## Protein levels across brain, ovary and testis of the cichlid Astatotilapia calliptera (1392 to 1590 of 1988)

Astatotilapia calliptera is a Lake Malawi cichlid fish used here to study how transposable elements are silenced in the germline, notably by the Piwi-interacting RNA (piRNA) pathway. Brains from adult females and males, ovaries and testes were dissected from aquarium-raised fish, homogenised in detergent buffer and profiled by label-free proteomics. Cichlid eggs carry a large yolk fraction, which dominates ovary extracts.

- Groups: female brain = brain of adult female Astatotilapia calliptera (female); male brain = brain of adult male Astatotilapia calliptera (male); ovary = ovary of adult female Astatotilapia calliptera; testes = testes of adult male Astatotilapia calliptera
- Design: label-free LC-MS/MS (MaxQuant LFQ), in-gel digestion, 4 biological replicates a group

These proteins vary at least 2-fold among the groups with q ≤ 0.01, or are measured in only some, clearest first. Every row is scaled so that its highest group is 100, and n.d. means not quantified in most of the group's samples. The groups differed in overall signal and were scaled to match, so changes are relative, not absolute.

| Gene | Name | female brain | male brain | ovary | testes |
| --- | --- | --- | --- | --- | --- |
| cavin2b | caveolae-associated protein | n.d. | n.d. | 100 | 40 |
| pitpnaa | phosphatidylinositol transf | n.d. | n.d. | 100 | 21 |
| pafah1b1a | platelet activating facto | 90 | 100 | 41 | 58 |
| prep | prolyl endopeptidase-like | 84 | 100 | 43 | 61 |
| chkb | choline kinase beta | 100 | 92 | n.d. | 35 |
| nsdhl | NAD(P) dependent steroid dehyd | n.d. | n.d. | 100 | 37 |
| nit2 | nitrilase family member 2 | 40 | 44 | 70 | 100 |
| prpf40a | PRP40 pre-mRNA processing fa | 99 | 100 | n.d. | 47 |
| sdhc | succinate dehydrogenase complex s | 84 | 100 | n.d. | 44 |
| rras2 | RAS related 2 | 94 | 100 | n.d. | 49 |
| ENSACLP00000015200.1 | elongin-B-like | 71 | 65 | 39 | 100 |
| ENSACLP00000011496.1 | uncharacterized LOC113024620 | n.d. | 33 | n.d. | 100 |
| arpc1a | actin related protein 2/3 com | 77 | 100 | 75 | 35 |
| hprt1 | hypoxanthine phosphoribosyltran | 100 | 100 | 59 | 42 |
| cab39 | calcium binding protein 39 | 100 | 93 | 37 | 58 |
| tomm40 | translocase of outer mitochon | 87 | 100 | n.d. | 46 |
| sccpdha.1 | saccharopine dehydrogenase | 52 | 49 | 89 | 100 |
| hspa8 | heat shock protein family A (Hs | 98 | 100 | 47 | 57 |
| psmb5 | proteasome subunit beta type-5 | 40 | 43 | 44 | 100 |
| CNP | 2,3-cyclic nucleotide 3 phospho | 41 | 37 | 76 | 100 |
| prkar1b | protein kinase cAMP-dependent | 81 | 100 | n.d. | 46 |
| psmd13 | proteasome 26S subunit, non-ATP | 58 | 61 | 43 | 100 |
| ATP5F1B | ATP synthase subunit beta, m | 85 | 100 | 39 | 46 |
| gsna | gelsolin | 46 | 44 | 100 | 53 |
| csnk2a4 | casein kinase II subunit alph | 100 | 88 | n.d. | 38 |
| SLC25A1 | tricarboxylate transport pro | 82 | 100 | n.d. | 48 |
| rps25 | ribosomal protein S25 | 42 | 46 | 80 | 100 |
| rps3 | ribosomal protein S3 | 44 | 43 | 100 | 99 |
| dmgdh | dimethylglycine dehydrogenase | 99 | 67 | 100 | 37 |
| TST | 3-mercaptopyruvate sulfurtransfe | 95 | 80 | 46 | 100 |
| picalmb | phosphatidylinositol-bindin | 87 | 100 | n.d. | 47 |
| ppme1 | protein phosphatase methylest | 100 | 100 | n.d. | 43 |
| psma8 | proteasome 20S subunit alpha | 45 | 49 | 70 | 100 |
| pepd | peptidase D | 45 | 46 | 100 | 98 |
| got2b | glutamic-oxaloacetic transamina | 100 | 93 | 88 | 42 |
| alad | aminolevulinate dehydratase | 52 | 43 | 100 | 55 |
| oxsr1a | serine/threonine-protein kin | 96 | 100 | n.d. | 46 |
| bag6 | large proline-rich protein BAG | 45 | 56 | 42 | 100 |
| ivd | isovaleryl-CoA dehydrogenase | 99 | 100 | 44 | 81 |
| LACTB2 | lactamase beta 2 | 46 | 43 | 88 | 100 |
| RAC1 | ras-related C3 botulinum toxin | 100 | 87 | 96 | 39 |
| anp32b | acidic (leucine-rich) nuclear | 44 | 45 | 74 | 100 |
| STRN | striatin | 100 | 93 | 43 | 70 |
| ddx52 |  | 39 | 53 | 100 | 61 |
| yars2 | tyrosyl-tRNA synthetase 2 | 40 | 40 | n.d. | 100 |
| rab27b | RAB27B, member RAS oncogene fa | 35 | 46 | 100 | n.d. |
| TMEM106B | transmembrane protein 106B | 41 | 48 | n.d. | 100 |
| clpp | caseinolytic mitochondrial matr | 55 | 45 | 77 | 100 |
| ENSACLP00000036531.1 | cell division control protein 42 homolog | 62 | 100 | 56 | 41 |
| ENSACLP00000003941.1 | vacuolar protein sorting-associated protein 26B-li | 43 | 51 | n.d. | 100 |
| ENSACLP00000028450.1 |  | 51 | 100 | n.d. | n.d. |
| tcp1 | t-complex 1 | 56 | 52 | 49 | 100 |
| hdlbpb | vigilin-like | 73 | 100 | n.d. | 45 |
| lin7c | lin-7 homolog C, crumbs cell p | 100 | 93 | n.d. | 39 |
| ENSACLP00000009145.1 | protein phosphatase 2 catalytic subunit beta | 90 | 100 | 40 | 62 |
| DDAH1 | dimethylarginine dimethylamino | 84 | 100 | 39 | 39 |
| ptp4a2a | protein tyrosine phosphatase t | 99 | 100 | n.d. | 46 |
| phb | prohibitin | 55 | 60 | 41 | 100 |
| ENSACLP00000038320.1 |  | 92 | 100 | n.d. | 44 |
| psmb2 | proteasome 20S subunit beta 2 | 39 | 46 | 56 | 100 |
| cbl | Cbl proto-oncogene | 85 | 100 | n.d. | 50 |
| cntfr | ciliary neurotrophic factor rec | 42 | 100 | n.d. | n.d. |
| WDR1 | WD repeat domain 1 | 43 | 49 | 100 | 50 |
| sf3a2 | splicing factor 3a subunit 2 | 50 | 47 | n.d. | 100 |
| hnmt | histamine N-methyltransferase-l | 42 | 43 | 100 | 47 |
| stx18 | syntaxin 18 | 39 | 53 | n.d. | 100 |
| zgc:101679 | factor VIII intron 22 prot | 65 | 100 | n.d. | 43 |
| txndc12 | thioredoxin domain containing | 51 | 46 | 76 | 100 |
| uqcc2 | ubiquinol-cytochrome-c reductas | 100 | 41 | 59 | 49 |
| afg3l2 | AFG3 like matrix AAA peptidase s | 100 | 86 | n.d. | 42 |
| mcee | methylmalonyl-CoA epimerase | 93 | 100 | n.d. | 43 |
| sec11a | SEC11 homolog A, signal pepti | 49 | 50 | n.d. | 100 |
| grk3 | beta-adrenergic receptor kinase 2 | 77 | 100 | n.d. | 42 |
| gsk3aa | glycogen synthase kinase-3 beta | 100 | 95 | n.d. | 48 |
| eloca | elongin C | 97 | 89 | 46 | 100 |
| sf3a3 | splicing factor 3a subunit 3 | 54 | 46 | n.d. | 100 |
| ENSACLP00000029994.1 | guanine nucleotide-binding protein G(I)/G(S)/G(O) s | 100 | 75 | n.d. | 47 |
| serpinh1a | serpin H1-like | n.d. | n.d. | 100 | 42 |
| asrgl1 | asparaginase and isoaspartyl pe | 89 | 100 | n.d. | 49 |
| ahnak | AHNAK nucleoprotein | n.d. | n.d. | 100 | 40 |
| vti1a | vesicle transport through inter | 100 | 98 | n.d. | 48 |
| ndufa11 | NADH:ubiquinone oxidoreduct | 82 | 100 | n.d. | 45 |
| ENSACLP00000033564.1 | phosphofurin acidic cluster sorting protein 2-lik | 77 | 100 | n.d. | 46 |
| sept9a | septin-9-like | n.d. | n.d. | 100 | 40 |
| bckdhb | branched chain keto acid dehy | 92 | 100 | 41 | 71 |
| smtna | smoothelin-like | n.d. | n.d. | 100 | 39 |
| tekt4 | tektin 4 | n.d. | 43 | n.d. | 100 |
| nipsnap3a | protein NipSnap homolog 3A-li | 47 | 44 | 100 | 72 |
| CDH2 | cadherin 2 | 100 | 96 | 93 | 44 |
| fech | ferrochelatase | 53 | 41 | n.d. | 100 |
| eif4a1a | eukaryotic initiation factor 4A | 50 | 43 | 91 | 100 |
| RPS20 | ribosomal protein S20 | 41 | 48 | 75 | 100 |
| rbp2a | retinol binding protein 2 | n.d. | n.d. | 100 | 40 |
| LIMCH1 | LIM and calponin homology domai | 100 | 66 | 65 | 44 |
| dynll2b | dynein light chain 2, cytop | 100 | 50 | n.d. | n.d. |
| magoh | protein mago nashi homolog | 51 | 47 | 68 | 100 |
| safb | scaffold attachment factor B | 100 | 98 | n.d. | 47 |
| ccdc6a | coiled-coil domain containing | 92 | 100 | 45 | 82 |
| atg3 | autophagy related 3 | 54 | 47 | 100 | 49 |
| mospd2 | motile sperm domain containi | n.d. | n.d. | 100 | 43 |
| CDC37 | cell division cycle 37 | 64 | 48 | 47 | 100 |
| gabarapb | GABA type A receptor-associa | 78 | 70 | 100 | 46 |
| wdr61 | WD repeat domain 61 | 43 | 48 | 100 | 97 |
| cope | coatomer protein complex subunit | 48 | 44 | 64 | 100 |
| vps16 | VPS16 core subunit of CORVET a | 100 | 96 | n.d. | 43 |
| elavl1a | ELAV-like protein 1 | 47 | 51 | n.d. | 100 |
| adprh | ADP-ribosylarginine hydrolase | 100 | 93 | n.d. | 47 |
| rabgap1 | RAB GTPase activating protei | 88 | 100 | n.d. | 46 |
| lrrc4bb | leucine-rich repeat-containi | 40 | 50 | 100 | n.d. |
| padi2 | protein-arginine deiminase type- | 88 | 100 | n.d. | 49 |
| EIF4E3 | eukaryotic translation initia | 59 | 89 | 45 | 100 |
| itsn1 | intersectin 1 (SH3 domain prot | 93 | 100 | n.d. | 48 |
| actr3 | actin-related protein 3 | 67 | 58 | 100 | 46 |
| exoc2 | exocyst complex component 2 | 65 | 100 | n.d. | 45 |
| acox1 | acyl-CoA oxidase 1 | 49 | 71 | 100 | 61 |
| csnk2a1 | casein kinase II subunit alp | 100 | 98 | 52 | 50 |
| UFC1 | ubiquitin-fold modifier conjugat | 74 | 100 | 45 | 70 |
| DSG2 | desmoglein-2-like | 47 | n.d. | n.d. | 100 |
| MDGA2 | MAM domain containing glycosylp | 42 | 100 | n.d. | n.d. |
| ARMC6 | armadillo repeat containing 6 | 86 | 100 | n.d. | 49 |
| arcn1b | archain 1 | 51 | 48 | 57 | 100 |
| eno1b | alpha-enolase-like | 49 | 48 | 92 | 100 |
| pfn2l | profilin 2 | 51 | 49 | 100 | 65 |
| rbbp4 | histone-binding protein RBBP4 | 100 | 69 | 49 | 97 |
| ctsk | cathepsin K-like | n.d. | n.d. | 42 | 100 |
| si:dkey-12e7.4 | C-factor-like | 100 | 93 | n.d. | 48 |
| myo1cb | myosin Ic, paralog b | n.d. | n.d. | 100 | 37 |
| ENSACLP00000027689.1 |  | 93 | 90 | 100 | 47 |
| rab21 | RAB21, member RAS oncogene fa | 92 | 100 | 94 | 48 |
| pars2 | prolyl-tRNA synthetase 2, mit | 46 | n.d. | n.d. | 100 |
| ids | iduronate 2-sulfatase | n.d. | n.d. | 100 | 30 |
| pdcd5 | programmed cell death 5 | 57 | 46 | n.d. | 100 |
| rab34a | RAB34, member RAS oncogene f | 49 | 49 | n.d. | 100 |
| si:dkey-167k11.5 | coiled-coil domain c | 94 | 100 | n.d. | 48 |
| xrn2 | 5-3 exoribonuclease 2 | 49 | 55 | n.d. | 100 |
| patl2 | PAT1 homolog 2 | n.d. | n.d. | 100 | 32 |
| ift74 | intraflagellar transport 74 | 50 | 47 | n.d. | 100 |
| lrfn5b | leucine-rich repeat and fibron | 50 | 100 | n.d. | n.d. |
| gba2 | glucosylceramidase beta 2 | 67 | 100 | n.d. | 49 |
| rpe | ribulose-phosphate 3-epimerase | 51 | 50 | 100 | 73 |
| cacybp | calcyclin binding protein | 77 | 51 | 49 | 100 |
| lsm12b | LSM12 homolog | 50 | 51 | n.d. | 100 |
| hsd11b1la | hydroxysteroid 11-beta-de | n.d. | n.d. | 37 | 100 |
| arhgef9b | Cdc42 guanine nucleotide exc | 38 | 100 | n.d. | n.d. |
| ENSACLP00000032918.1 | alcohol dehydrogenase 1-like | n.d. | n.d. | 43 | 100 |
| pvalb7 | parvalbumin-7-like | 100 | 37 | n.d. | n.d. |
| rbp1.1 | retinol-binding protein 1-li | 41 | 41 | n.d. | 100 |
| ENSACLP00000032338.1 | cytoskeleton associated protein 4 | n.d. | n.d. | 37 | 100 |
| lims1 | LIM and senescent cell antigen | n.d. | n.d. | 100 | 48 |
| mfge8b | lactadherin-like | n.d. | n.d. | 48 | 100 |
| col6a3 | collagen, type VI, alpha 3 | n.d. | 32 | 100 | 85 |
| pvalb6 | parvalbumin-7-like | 100 | 48 | n.d. | n.d. |
| palld | palladin, cytoskeletal associate | n.d. | n.d. | 100 | 52 |
| gabra1 | gamma-aminobutyric acid rece | 46 | 100 | n.d. | n.d. |
| cplx2 | complexin 1 | 100 | 47 | n.d. | n.d. |
| tspan2a | CD9 antigen-like | 100 | 48 | n.d. | n.d. |
| clns1a | chloride channel, nucleotide-s | n.d. | n.d. | 60 | 100 |
| pde1a | phosphodiesterase 1A | 84 | 100 | 40 | n.d. |
| glb1 | galactosidase beta 1 | n.d. | n.d. | 42 | 100 |
| rab3aa | ras-related protein Rab-3A-l | 100 | 50 | n.d. | n.d. |
| galns | galactosamine (N-acetyl)-6-sul | n.d. | n.d. | 100 | 50 |
| wdr92 | WD repeat domain 92 | n.d. | 43 | n.d. | 100 |
| zgc:92912 |  | 100 | 48 | n.d. | n.d. |
| baiap3 | BAI1 associated protein 3 | 37 | 100 | n.d. | n.d. |
| org | oogenesis-related gene | n.d. | n.d. | 100 | 43 |
| nasp | nuclear autoantigenic sperm pr | n.d. | n.d. | 100 | 57 |
| tcirg1a | V-type proton ATPase 116 kDa | n.d. | n.d. | 63 | 100 |
| hadhaa | hydroxyacyl-CoA dehydrogenas | n.d. | n.d. | 100 | 46 |
| gap43 | neuromodulin-like | 100 | 49 | n.d. | n.d. |
| si:ch73-368j24.12 | histone H1.10-like | n.d. | n.d. | 100 | 38 |
| cplx2l | complexin-1-like | 100 | 54 | n.d. | n.d. |
| slc2a3b | solute carrier family 2, fac | 100 | 64 | n.d. | n.d. |
| ENSACLP00000002807.1 | neurocan core protein-like | 59 | 100 | n.d. | n.d. |
| lman2lb | VIP36-like protein | n.d. | n.d. | 55 | 100 |
| PITPNM2 | membrane-associated phosphat | 45 | 100 | n.d. | n.d. |
| btbd17b | BTB/POZ domain-containing pro | 100 | 47 | n.d. | n.d. |
| gad1a | glutamate decarboxylase 1 | 100 | 47 | n.d. | n.d. |
| ENSACLP00000004662.1 | glutamate dehydrogenase 1 | n.d. | n.d. | 100 | 67 |
| syt1a | synaptotagmin 1 | 78 | 100 | n.d. | n.d. |
| pdlim4 | PDZ and LIM domain 4 | n.d. | n.d. | 100 | 54 |
| syt1b | synaptotagmin-1-like | 59 | 100 | n.d. | n.d. |
| rrm1 | ribonucleoside-diphosphate redu | n.d. | n.d. | 42 | 100 |
| mrc2 | mannose receptor C type 2 | n.d. | n.d. | 100 | 57 |
| snap91b | synaptosome associated protei | 87 | 100 | n.d. | n.d. |
| ctsa | cathepsin A | n.d. | n.d. | 100 | 63 |
| lgi3 | leucine rich repeat LGI family | 100 | 62 | n.d. | n.d. |
| ARSB | arylsulfatase B | n.d. | n.d. | 100 | 63 |
| ENSACLP00000023790.1 | histone H1-like | n.d. | n.d. | 100 | 48 |
| ENSACLP00000024411.1 |  | 100 | 56 | n.d. | n.d. |
| slc8a4a | sodium/calcium exchanger 1- | 100 | 43 | n.d. | n.d. |
| rsph3 | radial spoke head 3 | n.d. | n.d. | 100 | 61 |
| SYNGR1 | synaptogyrin 1 | 100 | 65 | n.d. | n.d. |
| ENSACLP00000006663.1 | lysozyme C-like | n.d. | n.d. | 100 | 56 |
| ENSACLP00000022258.1 | pituitary tumor-transforming gene 1 protein-int | 100 | 59 | n.d. | n.d. |
| PCP4 | Purkinje cell protein 4 | 100 | 59 | n.d. | n.d. |
| stxbp5a | syntaxin binding protein 5 | 67 | 100 | n.d. | n.d. |
| map6b | microtubule-associated protein | 69 | 100 | n.d. | n.d. |
| lgmn | legumain | n.d. | n.d. | 56 | 100 |
| RGS6 | regulator of G-protein signali | 57 | 100 | n.d. | n.d. |